## Protein levels in human HT-1080 fibrosarcoma cells lacking PSTK, with and without glutathione depletion by buthionine sulfoximine (1 to 120 of 240)

PSTK phosphorylates the seryl-tRNA that is converted into selenocysteine-tRNA, so cells without it cannot make selenoproteins properly, including the ferroptosis guard GPX4 and thioredoxin reductases. Wild-type and PSTK-knockout HT-1080 cells were grown with or without buthionine sulfoximine (BSO), which inhibits glutamate-cysteine ligase and so depletes glutathione. All cultures contained liproxstatin-1, a radical-trapping antioxidant that blocks ferroptotic death, so the cells survived the redox stress. Lysates were taken under thiol-blocking conditions with N-ethylmaleimide.

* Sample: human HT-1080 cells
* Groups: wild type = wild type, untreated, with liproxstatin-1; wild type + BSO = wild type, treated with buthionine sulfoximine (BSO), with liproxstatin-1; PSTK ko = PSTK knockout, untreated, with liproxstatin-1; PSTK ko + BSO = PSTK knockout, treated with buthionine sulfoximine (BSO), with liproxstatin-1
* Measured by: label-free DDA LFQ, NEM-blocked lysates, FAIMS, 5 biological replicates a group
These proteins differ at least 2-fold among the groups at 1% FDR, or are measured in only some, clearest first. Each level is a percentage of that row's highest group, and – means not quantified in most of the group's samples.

{"gene name": "HMOX1", "protein": "Heme oxygenase 1", "wild type": 2, "wild type + BSO": 4, "PSTK ko": 13, "PSTK ko + BSO": 100}
{"gene name": "DHRS2", "protein": "Dehydrogenase/reductase SDR family member 2, mitochondrial", "wild type": 97, "wild type + BSO": 100, "PSTK ko": 11, "PSTK ko + BSO": 10}
{"gene name": "HSD11B1", "protein": "11-beta-hydroxysteroid dehydrogenase 1", "wild type": 3, "wild type + BSO": "–", "PSTK ko": 100, "PSTK ko + BSO": 98}
{"gene name": "HSPA1A/HSPA1B", "protein": "Heat shock 70 kDa protein 1A", "wild type": 23, "wild type + BSO": 21, "PSTK ko": 14, "PSTK ko + BSO": 100}
{"gene name": "COL6A3", "protein": "Collagen alpha-3(VI) chain", "wild type": 100, "wild type + BSO": 96, "PSTK ko": 9, "PSTK ko + BSO": 9}
{"gene name": "AKR1C3", "protein": "Aldo-keto reductase family 1 member C3", "wild type": 18, "wild type + BSO": 12, "PSTK ko": 97, "PSTK ko + BSO": 100}
{"gene name": "NCK2", "protein": "Cytoplasmic protein NCK2", "wild type": 9, "wild type + BSO": 9, "PSTK ko": 77, "PSTK ko + BSO": 100}
{"gene name": "ALDH1L1", "protein": "Cytosolic 10-formyltetrahydrofolate dehydrogenase", "wild type": 9, "wild type + BSO": 7, "PSTK ko": 100, "PSTK ko + BSO": 94}
{"gene name": "GCLM", "protein": "Glutamate--cysteine ligase regulatory subunit", "wild type": 24, "wild type + BSO": 25, "PSTK ko": 82, "PSTK ko + BSO": 100}
{"gene name": "AMOTL2", "protein": "Angiomotin-like protein 2", "wild type": 17, "wild type + BSO": 16, "PSTK ko": 10, "PSTK ko + BSO": 100}
{"gene name": "STARD13", "protein": "StAR-related lipid transfer protein 13", "wild type": 27, "wild type + BSO": 10, "PSTK ko": 94, "PSTK ko + BSO": 100}
{"gene name": "ERAP1", "protein": "Endoplasmic reticulum aminopeptidase 1", "wild type": 29, "wild type + BSO": 21, "PSTK ko": 99, "PSTK ko + BSO": 100}
{"gene name": "NQO1", "protein": "NAD(P)H dehydrogenase [quinone] 1", "wild type": 27, "wild type + BSO": 26, "PSTK ko": 90, "PSTK ko + BSO": 100}
{"gene name": "TRIM16", "protein": "Tripartite motif-containing protein 16", "wild type": 9, "wild type + BSO": "–", "PSTK ko": 100, "PSTK ko + BSO": 74}
{"gene name": "PELP1", "protein": "Proline-, glutamic acid- and leucine-rich protein 1", "wild type": 90, "wild type + BSO": 100, "PSTK ko": 24, "PSTK ko + BSO": 28}
{"gene name": "AHNAK2", "protein": "Protein AHNAK2", "wild type": 100, "wild type + BSO": 91, "PSTK ko": 28, "PSTK ko + BSO": 22}
{"gene name": "ERAP2", "protein": "Endoplasmic reticulum aminopeptidase 2", "wild type": 20, "wild type + BSO": 30, "PSTK ko": 94, "PSTK ko + BSO": 100}
{"gene name": "UAP1L1", "protein": "UDP-N-acetylhexosamine pyrophosphorylase-like protein 1", "wild type": 78, "wild type + BSO": 100, "PSTK ko": 19, "PSTK ko + BSO": "–"}
{"gene name": "RPL22L1", "protein": "Ribosomal protein eL22-like", "wild type": 100, "wild type + BSO": 98, "PSTK ko": 37, "PSTK ko + BSO": 26}
{"gene name": "TPM4", "protein": "Tropomyosin alpha-4 chain", "wild type": 13, "wild type + BSO": 13, "PSTK ko": 16, "PSTK ko + BSO": 100}
{"gene name": "IQGAP3", "protein": "Ras GTPase-activating-like protein IQGAP3", "wild type": 14, "wild type + BSO": 14, "PSTK ko": 82, "PSTK ko + BSO": 100}
{"gene name": "CD82", "protein": "CD82 antigen", "wild type": 22, "wild type + BSO": 15, "PSTK ko": 100, "PSTK ko + BSO": 84}
{"gene name": "RAD50", "protein": "DNA repair protein RAD50", "wild type": 100, "wild type + BSO": 84, "PSTK ko": 13, "PSTK ko + BSO": 23}
{"gene name": "RASA1", "protein": "Ras GTPase-activating protein 1", "wild type": 33, "wild type + BSO": 34, "PSTK ko": 93, "PSTK ko + BSO": 100}
{"gene name": "FAH", "protein": "Fumarylacetoacetase", "wild type": 29, "wild type + BSO": 30, "PSTK ko": 100, "PSTK ko + BSO": 97}
{"gene name": "MYO10", "protein": "Unconventional myosin-X", "wild type": 24, "wild type + BSO": 25, "PSTK ko": 100, "PSTK ko + BSO": 95}
{"gene name": "SPRY4", "protein": "Protein sprouty homolog 4", "wild type": 31, "wild type + BSO": 32, "PSTK ko": 82, "PSTK ko + BSO": 100}
{"gene name": "EPS8", "protein": "Epidermal growth factor receptor kinase substrate 8", "wild type": 100, "wild type + BSO": 90, "PSTK ko": 23, "PSTK ko + BSO": 28}
{"gene name": "HSD17B12", "protein": "Very-long-chain 3-oxoacyl-CoA reductase", "wild type": 100, "wild type + BSO": 96, "PSTK ko": 32, "PSTK ko + BSO": 30}
{"gene name": "RRM1", "protein": "Ribonucleoside-diphosphate reductase large subunit", "wild type": 95, "wild type + BSO": 100, "PSTK ko": 47, "PSTK ko + BSO": 38}
{"gene name": "TPM3", "protein": "Tropomyosin 3", "wild type": 22, "wild type + BSO": 22, "PSTK ko": 26, "PSTK ko + BSO": 100}
{"gene name": "HELLS", "protein": "Lymphoid-specific helicase", "wild type": 88, "wild type + BSO": 100, "PSTK ko": 43, "PSTK ko + BSO": 22}
{"gene name": "HSPA4L", "protein": "Heat shock 70 kDa protein 4L", "wild type": 100, "wild type + BSO": 89, "PSTK ko": 24, "PSTK ko + BSO": 45}
{"gene name": "LCP1", "protein": "Plastin-2", "wild type": 40, "wild type + BSO": 40, "PSTK ko": 88, "PSTK ko + BSO": 100}
{"gene name": "NIBAN2", "protein": "Protein Niban 2", "wild type": 92, "wild type + BSO": 100, "PSTK ko": 35, "PSTK ko + BSO": 37}
{"gene name": "SLC25A4", "protein": "ADP/ATP translocase 1", "wild type": 99, "wild type + BSO": 100, "PSTK ko": 30, "PSTK ko + BSO": 34}
{"gene name": "GSTM3", "protein": "Glutathione S-transferase Mu 3", "wild type": 22, "wild type + BSO": 24, "PSTK ko": 90, "PSTK ko + BSO": 100}
{"gene name": "CIT", "protein": "Citron Rho-interacting kinase", "wild type": 20, "wild type + BSO": 12, "PSTK ko": 100, "PSTK ko + BSO": 92}
{"gene name": "IKBKG", "protein": "NF-kappa-B essential modulator", "wild type": 20, "wild type + BSO": 32, "PSTK ko": 49, "PSTK ko + BSO": 100}
{"gene name": "DNM1", "protein": "Dynamin-1", "wild type": 15, "wild type + BSO": 17, "PSTK ko": 72, "PSTK ko + BSO": 100}
{"gene name": "TEX10", "protein": "Testis-expressed protein 10", "wild type": 97, "wild type + BSO": 100, "PSTK ko": 39, "PSTK ko + BSO": 40}
{"gene name": "APOBEC3B", "protein": "DNA dC->dU-editing enzyme APOBEC-3B", "wild type": 46, "wild type + BSO": 32, "PSTK ko": 100, "PSTK ko + BSO": 95}
{"gene name": "SEMA7A", "protein": "Semaphorin-7A", "wild type": 39, "wild type + BSO": 55, "PSTK ko": 100, "PSTK ko + BSO": 13}
{"gene name": "PRDX2", "protein": "Peroxiredoxin-2", "wild type": 100, "wild type + BSO": 94, "PSTK ko": 40, "PSTK ko + BSO": 46}
{"gene name": "TUBA3D/TUBA3C/TUBA3E", "protein": "Tubulin alpha-3D chain", "wild type": 34, "wild type + BSO": 30, "PSTK ko": 100, "PSTK ko + BSO": 61}
{"gene name": "COX15", "protein": "Heme A synthase COX15", "wild type": 39, "wild type + BSO": 42, "PSTK ko": 94, "PSTK ko + BSO": 100}
{"gene name": "SESN2", "protein": "Sestrin-2", "wild type": 20, "wild type + BSO": 22, "PSTK ko": 33, "PSTK ko + BSO": 100}
{"gene name": "SELENOO", "protein": "Protein adenylyltransferase SelO, mitochondrial", "wild type": 100, "wild type + BSO": 68, "PSTK ko": 25, "PSTK ko + BSO": "–"}
{"gene name": "H1-0", "protein": "Histone H1.0", "wild type": 100, "wild type + BSO": 96, "PSTK ko": 38, "PSTK ko + BSO": 41}
{"gene name": "PLS3", "protein": "Plastin-3", "wild type": 46, "wild type + BSO": 48, "PSTK ko": 86, "PSTK ko + BSO": 100}
{"gene name": "CCND1", "protein": "G1/S-specific cyclin-D1", "wild type": 28, "wild type + BSO": 25, "PSTK ko": 25, "PSTK ko + BSO": 100}
{"gene name": "UBE3A", "protein": "Ubiquitin-protein ligase E3A", "wild type": 95, "wild type + BSO": 100, "PSTK ko": 99, "PSTK ko + BSO": 30}
{"gene name": "ME1", "protein": "NADP-dependent malic enzyme", "wild type": 47, "wild type + BSO": 46, "PSTK ko": 91, "PSTK ko + BSO": 100}
{"gene name": "TUBB1", "protein": "Tubulin beta-1 chain", "wild type": 24, "wild type + BSO": 25, "PSTK ko": 46, "PSTK ko + BSO": 100}
{"gene name": "FHL2", "protein": "Four and a half LIM domains protein 2", "wild type": 43, "wild type + BSO": 37, "PSTK ko": 94, "PSTK ko + BSO": 100}
{"gene name": "SERPINB8", "protein": "Serpin B8", "wild type": 49, "wild type + BSO": 52, "PSTK ko": 95, "PSTK ko + BSO": 100}
{"gene name": "CD59", "protein": "CD59 glycoprotein", "wild type": 100, "wild type + BSO": 76, "PSTK ko": 23, "PSTK ko + BSO": 33}
{"gene name": "SLC25A22", "protein": "Mitochondrial glutamate carrier 1", "wild type": 86, "wild type + BSO": 100, "PSTK ko": 36, "PSTK ko + BSO": 37}
{"gene name": "ANXA6", "protein": "Annexin A6", "wild type": 47, "wild type + BSO": 48, "PSTK ko": 86, "PSTK ko + BSO": 100}
{"gene name": "TRPV2", "protein": "Transient receptor potential cation channel subfamily V member 2", "wild type": 46, "wild type + BSO": 42, "PSTK ko": 100, "PSTK ko + BSO": 100}
{"gene name": "CEBPB", "protein": "CCAAT/enhancer-binding protein beta", "wild type": 73, "wild type + BSO": 100, "PSTK ko": 37, "PSTK ko + BSO": 54}
{"gene name": "SLFN5", "protein": "Schlafen family member 5", "wild type": 31, "wild type + BSO": 29, "PSTK ko": 82, "PSTK ko + BSO": 100}
{"gene name": "CBR1", "protein": "Carbonyl reductase [NADPH] 1", "wild type": 44, "wild type + BSO": 43, "PSTK ko": 87, "PSTK ko + BSO": 100}
{"gene name": "H1-10", "protein": "Histone H1.10", "wild type": 96, "wild type + BSO": 100, "PSTK ko": 35, "PSTK ko + BSO": 32}
{"gene name": "TRIP11", "protein": "Thyroid receptor-interacting protein 11", "wild type": 19, "wild type + BSO": 52, "PSTK ko": 82, "PSTK ko + BSO": 100}
{"gene name": "ACAA1", "protein": "3-ketoacyl-CoA thiolase, peroxisomal", "wild type": 44, "wild type + BSO": 46, "PSTK ko": 100, "PSTK ko + BSO": 92}
{"gene name": "PRSS23", "protein": "Serine protease 23", "wild type": 100, "wild type + BSO": 87, "PSTK ko": 52, "PSTK ko + BSO": 35}
{"gene name": "RNH1", "protein": "Ribonuclease inhibitor", "wild type": 100, "wild type + BSO": 87, "PSTK ko": 62, "PSTK ko + BSO": 46}
{"gene name": "SERPINB2", "protein": "Plasminogen activator inhibitor 2", "wild type": 26, "wild type + BSO": 32, "PSTK ko": 78, "PSTK ko + BSO": 100}
{"gene name": "TXNL1", "protein": "Thioredoxin-like protein 1", "wild type": 100, "wild type + BSO": 93, "PSTK ko": 75, "PSTK ko + BSO": 46}
{"gene name": "H6PD", "protein": "GDH/6PGL endoplasmic bifunctional protein", "wild type": 30, "wild type + BSO": 29, "PSTK ko": 86, "PSTK ko + BSO": 100}
{"gene name": "MPST", "protein": "3-mercaptopyruvate sulfurtransferase", "wild type": 100, "wild type + BSO": 98, "PSTK ko": 29, "PSTK ko + BSO": 35}
{"gene name": "FHL1", "protein": "Four and a half LIM domains protein 1", "wild type": 49, "wild type + BSO": 49, "PSTK ko": 95, "PSTK ko + BSO": 100}
{"gene name": "MARCKSL1", "protein": "MARCKS-related protein", "wild type": 100, "wild type + BSO": 74, "PSTK ko": 39, "PSTK ko + BSO": 30}
{"gene name": "DNAJB6", "protein": "DnaJ homolog subfamily B member 6", "wild type": 57, "wild type + BSO": 42, "PSTK ko": 85, "PSTK ko + BSO": 100}
{"gene name": "FMNL2", "protein": "Formin-like protein 2", "wild type": 33, "wild type + BSO": 41, "PSTK ko": 82, "PSTK ko + BSO": 100}
{"gene name": "RBM3", "protein": "RNA-binding protein 3", "wild type": 100, "wild type + BSO": 98, "PSTK ko": 57, "PSTK ko + BSO": 48}
{"gene name": "TJP1", "protein": "Tight junction protein 1", "wild type": 52, "wild type + BSO": 43, "PSTK ko": 92, "PSTK ko + BSO": 100}
{"gene name": "ALDH3A2", "protein": "Aldehyde dehydrogenase family 3 member A2", "wild type": 36, "wild type + BSO": 35, "PSTK ko": 100, "PSTK ko + BSO": 88}
{"gene name": "DIAPH3", "protein": "Protein diaphanous homolog 3", "wild type": 31, "wild type + BSO": 29, "PSTK ko": 74, "PSTK ko + BSO": 100}
{"gene name": "HMMR", "protein": "Hyaluronan mediated motility receptor", "wild type": 55, "wild type + BSO": 14, "PSTK ko": 16, "PSTK ko + BSO": 100}
{"gene name": "PRKD3", "protein": "Serine/threonine-protein kinase D3", "wild type": 32, "wild type + BSO": 45, "PSTK ko": 100, "PSTK ko + BSO": 75}
{"gene name": "SSX1", "protein": "Protein SSX1", "wild type": 100, "wild type + BSO": 98, "PSTK ko": 38, "PSTK ko + BSO": 37}
{"gene name": "CDC7", "protein": "Cell division cycle 7-related protein kinase", "wild type": 100, "wild type + BSO": 96, "PSTK ko": 60, "PSTK ko + BSO": 35}
{"gene name": "CAP2", "protein": "Adenylyl cyclase-associated protein 2", "wild type": 45, "wild type + BSO": 34, "PSTK ko": 78, "PSTK ko + BSO": 100}
{"gene name": "BCL10", "protein": "B-cell lymphoma/leukemia 10", "wild type": "–", "wild type + BSO": 32, "PSTK ko": 57, "PSTK ko + BSO": 100}
{"gene name": "LRP1", "protein": "Prolow-density lipoprotein receptor-related protein 1", "wild type": 49, "wild type + BSO": 43, "PSTK ko": 88, "PSTK ko + BSO": 100}
{"gene name": "SPARC", "protein": "SPARC", "wild type": 100, "wild type + BSO": 93, "PSTK ko": 45, "PSTK ko + BSO": 46}
{"gene name": "COG2", "protein": "Conserved oligomeric Golgi complex subunit 2", "wild type": 30, "wild type + BSO": 29, "PSTK ko": 69, "PSTK ko + BSO": 100}
{"gene name": "EFEMP1", "protein": "EGF-containing fibulin-like extracellular matrix protein 1", "wild type": 91, "wild type + BSO": 100, "PSTK ko": 34, "PSTK ko + BSO": "–"}
{"gene name": "ROCK1", "protein": "Rho-associated protein kinase 1", "wild type": 24, "wild type + BSO": 36, "PSTK ko": 67, "PSTK ko + BSO": 100}
{"gene name": "IPO4", "protein": "Importin-4", "wild type": 89, "wild type + BSO": 100, "PSTK ko": 91, "PSTK ko + BSO": 49}
{"gene name": "SMTN", "protein": "Smoothelin", "wild type": 41, "wild type + BSO": 29, "PSTK ko": 85, "PSTK ko + BSO": 100}
{"gene name": "BLVRB", "protein": "Flavin reductase (NADPH)", "wild type": 49, "wild type + BSO": 54, "PSTK ko": 97, "PSTK ko + BSO": 100}
{"gene name": "ZNF22", "protein": "Zinc finger protein 22", "wild type": 100, "wild type + BSO": 76, "PSTK ko": 42, "PSTK ko + BSO": 35}
{"gene name": "STUB1", "protein": "E3 ubiquitin-protein ligase CHIP", "wild type": 43, "wild type + BSO": 42, "PSTK ko": 72, "PSTK ko + BSO": 100}
{"gene name": "TACC1", "protein": "Transforming acidic coiled-coil-containing protein 1", "wild type": 100, "wild type + BSO": 100, "PSTK ko": 63, "PSTK ko + BSO": 21}
{"gene name": "AURKA", "protein": "Aurora kinase A", "wild type": 38, "wild type + BSO": 28, "PSTK ko": 66, "PSTK ko + BSO": 100}
{"gene name": "GPC1", "protein": "Glypican-1", "wild type": 100, "wild type + BSO": 89, "PSTK ko": 44, "PSTK ko + BSO": "–"}
{"gene name": "FTL", "protein": "Ferritin light chain", "wild type": 75, "wild type + BSO": 100, "PSTK ko": 27, "PSTK ko + BSO": 39}
{"gene name": "TMEM205", "protein": "Transmembrane protein 205", "wild type": 41, "wild type + BSO": 39, "PSTK ko": 96, "PSTK ko + BSO": 100}
{"gene name": "PINX1", "protein": "PIN2/TERF1-interacting telomerase inhibitor 1", "wild type": 100, "wild type + BSO": 89, "PSTK ko": 61, "PSTK ko + BSO": 32}
{"gene name": "NF1", "protein": "Neurofibromin", "wild type": 40, "wild type + BSO": 40, "PSTK ko": 100, "PSTK ko + BSO": 95}
{"gene name": "RNF149", "protein": "E3 ubiquitin-protein ligase RNF149", "wild type": "–", "wild type + BSO": 28, "PSTK ko": 70, "PSTK ko + BSO": 100}
{"gene name": "HPCAL1/HPCA", "protein": "Hippocalcin-like protein 1", "wild type": 33, "wild type + BSO": 37, "PSTK ko": 82, "PSTK ko + BSO": 100}
{"gene name": "PARN", "protein": "Poly(A)-specific ribonuclease PARN", "wild type": 84, "wild type + BSO": 100, "PSTK ko": 53, "PSTK ko + BSO": 39}
{"gene name": "POLRMT", "protein": "DNA-directed RNA polymerase, mitochondrial", "wild type": 89, "wild type + BSO": 100, "PSTK ko": 44, "PSTK ko + BSO": 28}
{"gene name": "GPN1", "protein": "GPN-loop GTPase 1", "wild type": 100, "wild type + BSO": 98, "PSTK ko": 83, "PSTK ko + BSO": 44}
{"gene name": "TCF20", "protein": "Transcription factor 20", "wild type": 88, "wild type + BSO": 100, "PSTK ko": 76, "PSTK ko + BSO": 42}
{"gene name": "GTF3C4", "protein": "General transcription factor 3C polypeptide 4", "wild type": 88, "wild type + BSO": 100, "PSTK ko": 51, "PSTK ko + BSO": 34}
{"gene name": "CHID1", "protein": "Chitinase domain-containing protein 1", "wild type": 89, "wild type + BSO": 100, "PSTK ko": 29, "PSTK ko + BSO": 41}
{"gene name": "GCLC", "protein": "Glutamate--cysteine ligase catalytic subunit", "wild type": 41, "wild type + BSO": 19, "PSTK ko": 100, "PSTK ko + BSO": 73}
{"gene name": "POLA1", "protein": "DNA polymerase alpha catalytic subunit", "wild type": 100, "wild type + BSO": 100, "PSTK ko": 47, "PSTK ko + BSO": 37}
{"gene name": "POMP", "protein": "Proteasome maturation protein", "wild type": "–", "wild type + BSO": 20, "PSTK ko": 19, "PSTK ko + BSO": 100}
{"gene name": "ACOT8", "protein": "Acyl-coenzyme A thioesterase 8", "wild type": 45, "wild type + BSO": 50, "PSTK ko": 100, "PSTK ko + BSO": 97}
{"gene name": "NEK9", "protein": "Serine/threonine-protein kinase Nek9", "wild type": 39, "wild type + BSO": 51, "PSTK ko": 100, "PSTK ko + BSO": 87}
{"gene name": "MTCH1", "protein": "Mitochondrial carrier homolog 1", "wild type": 45, "wild type + BSO": 53, "PSTK ko": 87, "PSTK ko + BSO": 100}
{"gene name": "RAB43", "protein": "Ras-related protein Rab-43", "wild type": 82, "wild type + BSO": 100, "PSTK ko": 42, "PSTK ko + BSO": 46}
{"gene name": "WDR18", "protein": "WD repeat-containing protein 18", "wild type": 100, "wild type + BSO": 98, "PSTK ko": 36, "PSTK ko + BSO": 32}
{"gene name": "COL4A2", "protein": "Collagen alpha-2(IV) chain", "wild type": 83, "wild type + BSO": 100, "PSTK ko": "–", "PSTK ko + BSO": 35}

NQO1, AKR1C3, GCLM and TRIM16 are higher in the knockout, with or without BSO, which points to NRF2-driven antioxidant signalling when selenoproteins are lacking. HMOX1 and HSPA1A peak only when the knockout is also depleted of glutathione. If the knockout derives from a single clone, some large differences with no obvious redox link, such as DHRS2, COL6A3 and HSD11B1, may reflect clonal drift rather than loss of PSTK.